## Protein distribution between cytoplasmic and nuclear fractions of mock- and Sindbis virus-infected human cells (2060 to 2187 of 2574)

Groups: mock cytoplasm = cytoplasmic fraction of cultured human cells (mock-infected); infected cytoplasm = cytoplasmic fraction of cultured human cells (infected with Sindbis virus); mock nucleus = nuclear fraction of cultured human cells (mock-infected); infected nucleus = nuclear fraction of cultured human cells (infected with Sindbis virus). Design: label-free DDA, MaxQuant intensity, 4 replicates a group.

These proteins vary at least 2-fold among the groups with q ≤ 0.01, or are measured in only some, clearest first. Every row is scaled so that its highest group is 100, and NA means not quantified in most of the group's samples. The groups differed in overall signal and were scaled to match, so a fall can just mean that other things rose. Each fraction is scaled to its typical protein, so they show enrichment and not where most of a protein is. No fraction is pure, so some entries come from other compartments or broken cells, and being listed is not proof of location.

  HCLS1-associated protein X-1 (HAX1) [O00165]: mock cytoplasm = 60, infected cytoplasm = 15, mock nucleus = NA, infected nucleus = 100
  NADH dehydrogenase [ubiquinone] 1 alpha subcomplex subunit 6 (NDUFA6) [P56556]: mock cytoplasm = 100, infected cytoplasm = 54, mock nucleus = 93, infected nucleus = 16
  Mitochondrial chaperone BCS1 (BCS1L) [Q9Y276]: mock cytoplasm = 27, infected cytoplasm = 34, mock nucleus = 14, infected nucleus = 100
  E3 ubiquitin-protein ligase TRIM33 (TRIM33) [Q9UPN9]: mock cytoplasm = 22, infected cytoplasm = 31, mock nucleus = 100, infected nucleus = 31
  Glutamate--cysteine ligase regulatory subunit (GCLM) [P48507]: mock cytoplasm = 88, infected cytoplasm = 100, mock nucleus = 20, infected nucleus = 18
  Pre-mRNA-splicing factor SLU7 (SLU7) [O95391]: mock cytoplasm = NA, infected cytoplasm = NA, mock nucleus = 100, infected nucleus = 28
  Cytochrome c oxidase subunit 6B1 (COX6B1) [P14854]: mock cytoplasm = 100, infected cytoplasm = 35, mock nucleus = 25, infected nucleus = NA
  Vacuolar protein sorting-associated protein 16 homolog (VPS16) [Q9H269]: mock cytoplasm = 90, infected cytoplasm = 100, mock nucleus = 29, infected nucleus = NA
  Cell division cycle protein 16 homolog (CDC16) [Q13042]: mock cytoplasm = 33, infected cytoplasm = 32, mock nucleus = 92, infected nucleus = 100
  Beta-centractin (ACTR1B) [P42025]: mock cytoplasm = 90, infected cytoplasm = 100, mock nucleus = 26, infected nucleus = 34
  Cytochrome c1, heme protein, mitochondrial (CYC1) [P08574]: mock cytoplasm = 95, infected cytoplasm = 100, mock nucleus = 96, infected nucleus = 24
  Large ribosomal subunit protein uL24m (MRPL24) [Q96A35]: mock cytoplasm = 100, infected cytoplasm = 71, mock nucleus = 45, infected nucleus = 21
  Zinc finger CCCH-type antiviral protein 1 (ZC3HAV1) [Q7Z2W4]: mock cytoplasm = 35, infected cytoplasm = 33, mock nucleus = 60, infected nucleus = 100
  Golgi-associated PDZ and coiled-coil motif-containing protein (GOPC) [Q9HD26]: mock cytoplasm = 49, infected cytoplasm = 21, mock nucleus = 100, infected nucleus = 73
  Elongation factor 1-delta (EEF1D) [P29692]: mock cytoplasm = 76, infected cytoplasm = 100, mock nucleus = 31, infected nucleus = 49
  Protein RER1 (RER1) [O15258]: mock cytoplasm = 88, infected cytoplasm = 100, mock nucleus = 23, infected nucleus = 23
  Large ribosomal subunit protein eL8 (RPL7A) [P62424]: mock cytoplasm = 35, infected cytoplasm = 50, mock nucleus = 90, infected nucleus = 100
  Ankyrin repeat and SOCS box protein 6 (ASB6) [Q9NWX5]: mock cytoplasm = 100, infected cytoplasm = 35, mock nucleus = 23, infected nucleus = NA
  Small ribosomal subunit protein uS15 (RPS13) [P62277]: mock cytoplasm = 33, infected cytoplasm = 48, mock nucleus = 99, infected nucleus = 100
  NADH dehydrogenase [ubiquinone] iron-sulfur protein 2, mitochondrial (NDUFS2) [O75306]: mock cytoplasm = 84, infected cytoplasm = 96, mock nucleus = 100, infected nucleus = 24
  PEST proteolytic signal-containing nuclear protein (PCNP) [Q8WW12]: mock cytoplasm = 93, infected cytoplasm = 100, mock nucleus = 27, infected nucleus = 19
  Small ribosomal subunit protein uS4 (RPS9) [P46781]: mock cytoplasm = 38, infected cytoplasm = 52, mock nucleus = 76, infected nucleus = 100
  mRNA-decapping enzyme 1A (DCP1A) [Q9NPI6]: mock cytoplasm = 25, infected cytoplasm = 33, mock nucleus = 63, infected nucleus = 100
  Inosine-5'-monophosphate dehydrogenase 2 (IMPDH2) [P12268]: mock cytoplasm = 90, infected cytoplasm = 100, mock nucleus = 40, infected nucleus = 75
  Proliferation-associated protein 2G4 (PA2G4) [Q9UQ80]: mock cytoplasm = 45, infected cytoplasm = 55, mock nucleus = 74, infected nucleus = 100
  Bifunctional glutamate/proline--tRNA ligase (EPRS1) [P07814]: mock cytoplasm = 92, infected cytoplasm = 100, mock nucleus = 47, infected nucleus = 41
  Band 4.1-like protein 3 (EPB41L3) [Q9Y2J2]: mock cytoplasm = 41, infected cytoplasm = 40, mock nucleus = 100, infected nucleus = 84
  YTH domain-containing family protein 1 (YTHDF1) [Q9BYJ9]: mock cytoplasm = 24, infected cytoplasm = 31, mock nucleus = 45, infected nucleus = 100
  Transcription factor Jun (JUN) [P05412]: mock cytoplasm = NA, infected cytoplasm = NA, mock nucleus = 100, infected nucleus = 33
  Large ribosomal subunit protein uL16m (MRPL16) [Q9NX20]: mock cytoplasm = 86, infected cytoplasm = 100, mock nucleus = 45, infected nucleus = 26
  Equilibrative nucleoside transporter 1 (SLC29A1) [Q99808]: mock cytoplasm = 100, infected cytoplasm = 68, mock nucleus = 39, infected nucleus = 14
  Mitochondrial inner membrane m-AAA protease component AFG3L2 (AFG3L2) [Q9Y4W6]: mock cytoplasm = 100, infected cytoplasm = 100, mock nucleus = 49, infected nucleus = 21
  Guanine nucleotide-exchange factor SEC12 (PREB) [Q9HCU5]: mock cytoplasm = 100, infected cytoplasm = 81, mock nucleus = NA, infected nucleus = 20
  UBX domain-containing protein 7 (UBXN7) [O94888]: mock cytoplasm = 73, infected cytoplasm = 100, mock nucleus = 22, infected nucleus = NA
  Eukaryotic translation initiation factor 4E type 2 (EIF4E2) [O60573]: mock cytoplasm = 72, infected cytoplasm = 100, mock nucleus = 21, infected nucleus = 43
  Alpha-2-macroglobulin receptor-associated protein (LRPAP1) [P30533]: mock cytoplasm = 100, infected cytoplasm = 87, mock nucleus = 37, infected nucleus = 23
  Cytochrome b-c1 complex subunit 8 (UQCRQ) [O14949]: mock cytoplasm = 100, infected cytoplasm = 54, mock nucleus = 66, infected nucleus = 18
  Small ribosomal subunit protein eS28 (RPS28) [P62857]: mock cytoplasm = 30, infected cytoplasm = 36, mock nucleus = 86, infected nucleus = 100
  MORF4 family-associated protein 1 (MRFAP1) [Q9Y605]: mock cytoplasm = 25, infected cytoplasm = NA, mock nucleus = 100, infected nucleus = NA
  Kinesin-like protein KIF2C (KIF2C) [Q99661]: mock cytoplasm = 55, infected cytoplasm = 22, mock nucleus = 100, infected nucleus = 24
  Acylglycerol kinase, mitochondrial (AGK) [Q53H12]: mock cytoplasm = 73, infected cytoplasm = 100, mock nucleus = 49, infected nucleus = 14
  Sorting nexin-27 (SNX27) [Q96L92]: mock cytoplasm = 94, infected cytoplasm = 100, mock nucleus = 26, infected nucleus = NA
  NADH dehydrogenase [ubiquinone] 1 beta subcomplex subunit 10 (NDUFB10) [O96000]: mock cytoplasm = 71, infected cytoplasm = 41, mock nucleus = 100, infected nucleus = 20
  Pyruvate dehydrogenase E1 component subunit alpha, somatic form, mitochondrial (PDHA1) [P08559]: mock cytoplasm = 93, infected cytoplasm = 100, mock nucleus = 26, infected nucleus = 37
  Cytoplasmic FMR1-interacting protein 1 (CYFIP1) [Q7L576]: mock cytoplasm = 74, infected cytoplasm = 100, mock nucleus = 38, infected nucleus = 36
  Origin recognition complex subunit 4 (ORC4) [O43929]: mock cytoplasm = 26, infected cytoplasm = 18, mock nucleus = 100, infected nucleus = 97
  Disco-interacting protein 2 homolog B (DIP2B) [Q9P265]: mock cytoplasm = 100, infected cytoplasm = 98, mock nucleus = 20, infected nucleus = 21
  NADH dehydrogenase [ubiquinone] 1 alpha subcomplex assembly factor 3 (NDUFAF3) [Q9BU61]: mock cytoplasm = 96, infected cytoplasm = 100, mock nucleus = 74, infected nucleus = 14
  Serine/threonine-protein kinase MRCK alpha (CDC42BPA) [Q5VT25]: mock cytoplasm = 19, infected cytoplasm = NA, mock nucleus = 100, infected nucleus = 68
  Glutathione S-transferase LANCL1 (LANCL1) [O43813]: mock cytoplasm = 89, infected cytoplasm = 100, mock nucleus = 20, infected nucleus = NA
  Sperm-associated antigen 5 (SPAG5) [Q96R06]: mock cytoplasm = 100, infected cytoplasm = 18, mock nucleus = 33, infected nucleus = NA
  Small ribosomal subunit protein uS7 (RPS5) [P46782]: mock cytoplasm = 31, infected cytoplasm = 38, mock nucleus = 98, infected nucleus = 100
  DDRGK domain-containing protein 1 (DDRGK1) [Q96HY6]: mock cytoplasm = 100, infected cytoplasm = 73, mock nucleus = 61, infected nucleus = 25
  Tumor susceptibility gene 101 protein (TSG101) [Q99816]: mock cytoplasm = 90, infected cytoplasm = 100, mock nucleus = 56, infected nucleus = 16
  NADH dehydrogenase [ubiquinone] iron-sulfur protein 3, mitochondrial (NDUFS3) [O75489]: mock cytoplasm = 69, infected cytoplasm = 74, mock nucleus = 100, infected nucleus = 22
  Threonylcarbamoyl-AMP synthase (YRDC) [Q86U90]: mock cytoplasm = 100, infected cytoplasm = 77, mock nucleus = 49, infected nucleus = 13
  Cysteine and glycine-rich protein 2 (CSRP2) [Q16527]: mock cytoplasm = 100, infected cytoplasm = 43, mock nucleus = 40, infected nucleus = 24
  Cytochrome c oxidase subunit 4 isoform 1, mitochondrial (COX4I1) [P13073]: mock cytoplasm = 91, infected cytoplasm = 50, mock nucleus = 100, infected nucleus = 16
  Complex III assembly factor LYRM7 (LYRM7) [Q5U5X0]: mock cytoplasm = 100, infected cytoplasm = 83, mock nucleus = 24, infected nucleus = NA
  Serine/threonine-protein phosphatase 2A 65 kDa regulatory subunit A alpha isoform (PPP2R1A) [P30153]: mock cytoplasm = 96, infected cytoplasm = 100, mock nucleus = 56, infected nucleus = 38
  V-type proton ATPase subunit D (ATP6V1D) [Q9Y5K8]: mock cytoplasm = 100, infected cytoplasm = 37, mock nucleus = 24, infected nucleus = 38
  Hepatoma-derived growth factor-related protein 2 (HDGFL2) [Q7Z4V5]: mock cytoplasm = 31, infected cytoplasm = 48, mock nucleus = 100, infected nucleus = 55
  Transcription initiation factor TFIID subunit 9B (TAF9B/TAF9) [Q9HBM6]: mock cytoplasm = 13, infected cytoplasm = NA, mock nucleus = 100, infected nucleus = 86
  Heat shock 70 kDa protein 14 (HSPA14) [Q0VDF9]: mock cytoplasm = 77, infected cytoplasm = 100, mock nucleus = 28, infected nucleus = 42
  Methionine--tRNA ligase, cytoplasmic (MARS1) [P56192]: mock cytoplasm = 76, infected cytoplasm = 100, mock nucleus = 58, infected nucleus = 38
  NADH dehydrogenase [ubiquinone] 1 beta subcomplex subunit 6 (NDUFB6) [O95139]: mock cytoplasm = 100, infected cytoplasm = 12, mock nucleus = 50, infected nucleus = 13
  Small ribosomal subunit protein uS13 (RPS18) [P62269]: mock cytoplasm = 37, infected cytoplasm = 42, mock nucleus = 90, infected nucleus = 100
  Serine/threonine-protein phosphatase 6 regulatory subunit 3 (PPP6R3) [Q5H9R7]: mock cytoplasm = 87, infected cytoplasm = 100, mock nucleus = 34, infected nucleus = 18
  Density-regulated protein (DENR) [O43583]: mock cytoplasm = 81, infected cytoplasm = 100, mock nucleus = 33, infected nucleus = 28
  Mitochondrial adenyl nucleotide antiporter SLC25A24 (SLC25A24) [Q6NUK1]: mock cytoplasm = 83, infected cytoplasm = 100, mock nucleus = 50, infected nucleus = 12
  ATP-dependent RNA helicase DHX8 (DHX8) [Q14562]: mock cytoplasm = NA, infected cytoplasm = NA, mock nucleus = 100, infected nucleus = 47
  RecQ-like DNA helicase BLM (BLM) [P54132]: mock cytoplasm = 33, infected cytoplasm = 39, mock nucleus = 92, infected nucleus = 100
  Transforming acidic coiled-coil-containing protein 3 (TACC3) [Q9Y6A5]: mock cytoplasm = 100, infected cytoplasm = 48, mock nucleus = 20, infected nucleus = NA
  Multifunctional protein CAD (CAD) [P27708]: mock cytoplasm = 81, infected cytoplasm = 100, mock nucleus = 27, infected nucleus = 36
  U6 snRNA-associated Sm-like protein LSm1 (LSM1) [O15116]: mock cytoplasm = 94, infected cytoplasm = 96, mock nucleus = 25, infected nucleus = 100
  CDGSH iron-sulfur domain-containing protein 2 (CISD2) [Q8N5K1]: mock cytoplasm = 83, infected cytoplasm = 100, mock nucleus = 24, infected nucleus = 14
  Retrotransposon Gag-like protein 8A (RTL8A/RTL8B/RTL8C) [Q9BWD3]: mock cytoplasm = 100, infected cytoplasm = 22, mock nucleus = NA, infected nucleus = NA
  Metaxin-1 (MTX1) [Q13505]: mock cytoplasm = 89, infected cytoplasm = 86, mock nucleus = 100, infected nucleus = 19
  Cullin-4A (CUL4A) [Q13619]: mock cytoplasm = 28, infected cytoplasm = 29, mock nucleus = 100, infected nucleus = 71
  2-oxoglutarate dehydrogenase complex component E1 (OGDH) [Q02218]: mock cytoplasm = 71, infected cytoplasm = 100, mock nucleus = 38, infected nucleus = 21
  CDK-activating kinase assembly factor MAT1 (MNAT1) [P51948]: mock cytoplasm = 32, infected cytoplasm = NA, mock nucleus = 98, infected nucleus = 100
  Peptidyl-prolyl cis-trans isomerase FKBP8 (FKBP8) [Q14318]: mock cytoplasm = 100, infected cytoplasm = 61, mock nucleus = 86, infected nucleus = 28
  Forkhead box protein K2 (FOXK2) [Q01167]: mock cytoplasm = 38, infected cytoplasm = 19, mock nucleus = 82, infected nucleus = 100
  Ataxin-2 (ATXN2) [Q99700]: mock cytoplasm = 45, infected cytoplasm = 39, mock nucleus = 27, infected nucleus = 100
  Small ribosomal subunit protein uS3 (RPS3) [P23396]: mock cytoplasm = 40, infected cytoplasm = 52, mock nucleus = 86, infected nucleus = 100
  mRNA cap guanine-N(7) methyltransferase (RNMT) [O43148]: mock cytoplasm = 36, infected cytoplasm = 42, mock nucleus = 93, infected nucleus = 100
  Argininosuccinate synthase (ASS1) [P00966]: mock cytoplasm = 100, infected cytoplasm = 92, mock nucleus = 22, infected nucleus = NA
  Protein transport protein Sec24B (SEC24B) [O95487]: mock cytoplasm = 37, infected cytoplasm = 100, mock nucleus = 15, infected nucleus = NA
  Asparagine--tRNA ligase, cytoplasmic (NARS1) [O43776]: mock cytoplasm = 83, infected cytoplasm = 100, mock nucleus = 51, infected nucleus = 38
  Aspartate--tRNA ligase, cytoplasmic (DARS1) [P14868]: mock cytoplasm = 83, infected cytoplasm = 100, mock nucleus = 49, infected nucleus = 44
  Mitochondrial antiviral-signaling protein (MAVS) [Q7Z434]: mock cytoplasm = 100, infected cytoplasm = 82, mock nucleus = 43, infected nucleus = 21
  Kinesin-like protein KIF20B (KIF20B) [Q96Q89]: mock cytoplasm = NA, infected cytoplasm = NA, mock nucleus = 100, infected nucleus = 29
  Eukaryotic translation initiation factor 3 subunit F (EIF3F) [O00303]: mock cytoplasm = 34, infected cytoplasm = 39, mock nucleus = 52, infected nucleus = 100
  Eukaryotic translation initiation factor 4 gamma 3 (EIF4G3) [O43432]: mock cytoplasm = 77, infected cytoplasm = 100, mock nucleus = 28, infected nucleus = 63
  Pseudouridylate synthase 1 homolog (PUS1) [Q9Y606]: mock cytoplasm = 98, infected cytoplasm = 100, mock nucleus = 32, infected nucleus = 24
  Translation initiation factor eIF2B subunit beta (EIF2B2) [P49770]: mock cytoplasm = 100, infected cytoplasm = 94, mock nucleus = 31, infected nucleus = 41
  Transcription elongation factor SPT4 (SUPT4H1) [P63272]: mock cytoplasm = 33, infected cytoplasm = 40, mock nucleus = 100, infected nucleus = 27
  Monocarboxylate transporter 1 (SLC16A1) [P53985]: mock cytoplasm = 89, infected cytoplasm = 100, mock nucleus = 46, infected nucleus = 30
  WD repeat-containing protein 48 (WDR48) [Q8TAF3]: mock cytoplasm = 28, infected cytoplasm = 24, mock nucleus = 41, infected nucleus = 100
  Large ribosomal subunit protein bL9m (MRPL9) [Q9BYD2]: mock cytoplasm = 85, infected cytoplasm = 100, mock nucleus = 26, infected nucleus = 20
  Protein transport protein Sec61 subunit gamma (SEC61G) [P60059]: mock cytoplasm = 20, infected cytoplasm = 30, mock nucleus = 69, infected nucleus = 100
  Proto-oncogene tyrosine-protein kinase Src (SRC) [P12931]: mock cytoplasm = 23, infected cytoplasm = 24, mock nucleus = 100, infected nucleus = NA
  Cytochrome c oxidase subunit 7A2, mitochondrial (COX7A2) [P14406]: mock cytoplasm = 24, infected cytoplasm = 28, mock nucleus = 100, infected nucleus = 25
  Cytochrome c oxidase subunit 6C (COX6C) [P09669]: mock cytoplasm = 64, infected cytoplasm = 56, mock nucleus = 100, infected nucleus = 17
  Inner centromere protein (INCENP) [Q9NQS7]: mock cytoplasm = NA, infected cytoplasm = NA, mock nucleus = 100, infected nucleus = 39
  Heterogeneous nuclear ribonucleoprotein U-like protein 1 (HNRNPUL1) [Q9BUJ2]: mock cytoplasm = 41, infected cytoplasm = 43, mock nucleus = 100, infected nucleus = 80
  Large ribosomal subunit protein eL13 (RPL13) [P26373]: mock cytoplasm = 41, infected cytoplasm = 55, mock nucleus = 93, infected nucleus = 100
  Cytochrome b-c1 complex subunit Rieske, mitochondrial (UQCRFS1) [P47985]: mock cytoplasm = 100, infected cytoplasm = 68, mock nucleus = 83, infected nucleus = 21
  Mitogen-activated protein kinase 3 (MAPK3) [P27361]: mock cytoplasm = 100, infected cytoplasm = 74, mock nucleus = NA, infected nucleus = 18
  Importin subunit beta-1 (KPNB1) [Q14974]: mock cytoplasm = 46, infected cytoplasm = 59, mock nucleus = 85, infected nucleus = 100
  Large ribosomal subunit protein uL15 (RPL27A) [P46776]: mock cytoplasm = 39, infected cytoplasm = 56, mock nucleus = 81, infected nucleus = 100
  HLA class I histocompatibility antigen, B alpha chain (HLA-B) [P01889]: mock cytoplasm = 100, infected cytoplasm = 33, mock nucleus = 23, infected nucleus = NA
  Mediator of RNA polymerase II transcription subunit 1 (MED1) [Q15648]: mock cytoplasm = 13, infected cytoplasm = NA, mock nucleus = 100, infected nucleus = NA
  14-3-3 protein theta (YWHAQ) [P27348]: mock cytoplasm = 100, infected cytoplasm = 96, mock nucleus = 37, infected nucleus = 41
  Voltage-gated monoatomic cation channel TMEM109 (TMEM109) [Q9BVC6]: mock cytoplasm = 100, infected cytoplasm = 93, mock nucleus = 37, infected nucleus = 33
  Splicing factor C9orf78 (C9orf78) [Q9NZ63]: mock cytoplasm = 35, infected cytoplasm = 23, mock nucleus = 100, infected nucleus = 26
  V-type proton ATPase subunit C 1 (ATP6V1C1) [P21283]: mock cytoplasm = 100, infected cytoplasm = 90, mock nucleus = 21, infected nucleus = 89
  DNA damage-binding protein 1 (DDB1) [Q16531]: mock cytoplasm = 45, infected cytoplasm = 40, mock nucleus = 96, infected nucleus = 100
  GTP-binding protein 1 (GTPBP1) [O00178]: mock cytoplasm = 77, infected cytoplasm = 100, mock nucleus = 50, infected nucleus = 31
  S-phase kinase-associated protein 1 (SKP1) [P63208]: mock cytoplasm = 53, infected cytoplasm = 33, mock nucleus = 100, infected nucleus = 50
  Caldesmon (CALD1) [Q05682]: mock cytoplasm = 50, infected cytoplasm = 52, mock nucleus = 15, infected nucleus = 100
  Beta-galactosidase (GLB1) [P16278]: mock cytoplasm = 35, infected cytoplasm = 100, mock nucleus = 51, infected nucleus = 21
  Splicing factor 1 (SF1) [Q15637]: mock cytoplasm = 39, infected cytoplasm = 39, mock nucleus = 100, infected nucleus = 51
  Ubiquitin carboxyl-terminal hydrolase isozyme L5 (UCHL5) [Q9Y5K5]: mock cytoplasm = 90, infected cytoplasm = 100, mock nucleus = 40, infected nucleus = 25
  Protein arginine N-methyltransferase 1 (PRMT1) [Q99873]: mock cytoplasm = 78, infected cytoplasm = 100, mock nucleus = 45, infected nucleus = 37
  Leucine-rich repeat-containing protein 59 (LRRC59) [Q96AG4]: mock cytoplasm = 81, infected cytoplasm = 46, mock nucleus = 100, infected nucleus = 51
  Sortilin (SORT1) [Q99523]: mock cytoplasm = 100, infected cytoplasm = 88, mock nucleus = 28, infected nucleus = NA
  Small ribosomal subunit protein eS10 (RPS10/RPS10P5) [P46783]: mock cytoplasm = 40, infected cytoplasm = 50, mock nucleus = 100, infected nucleus = 90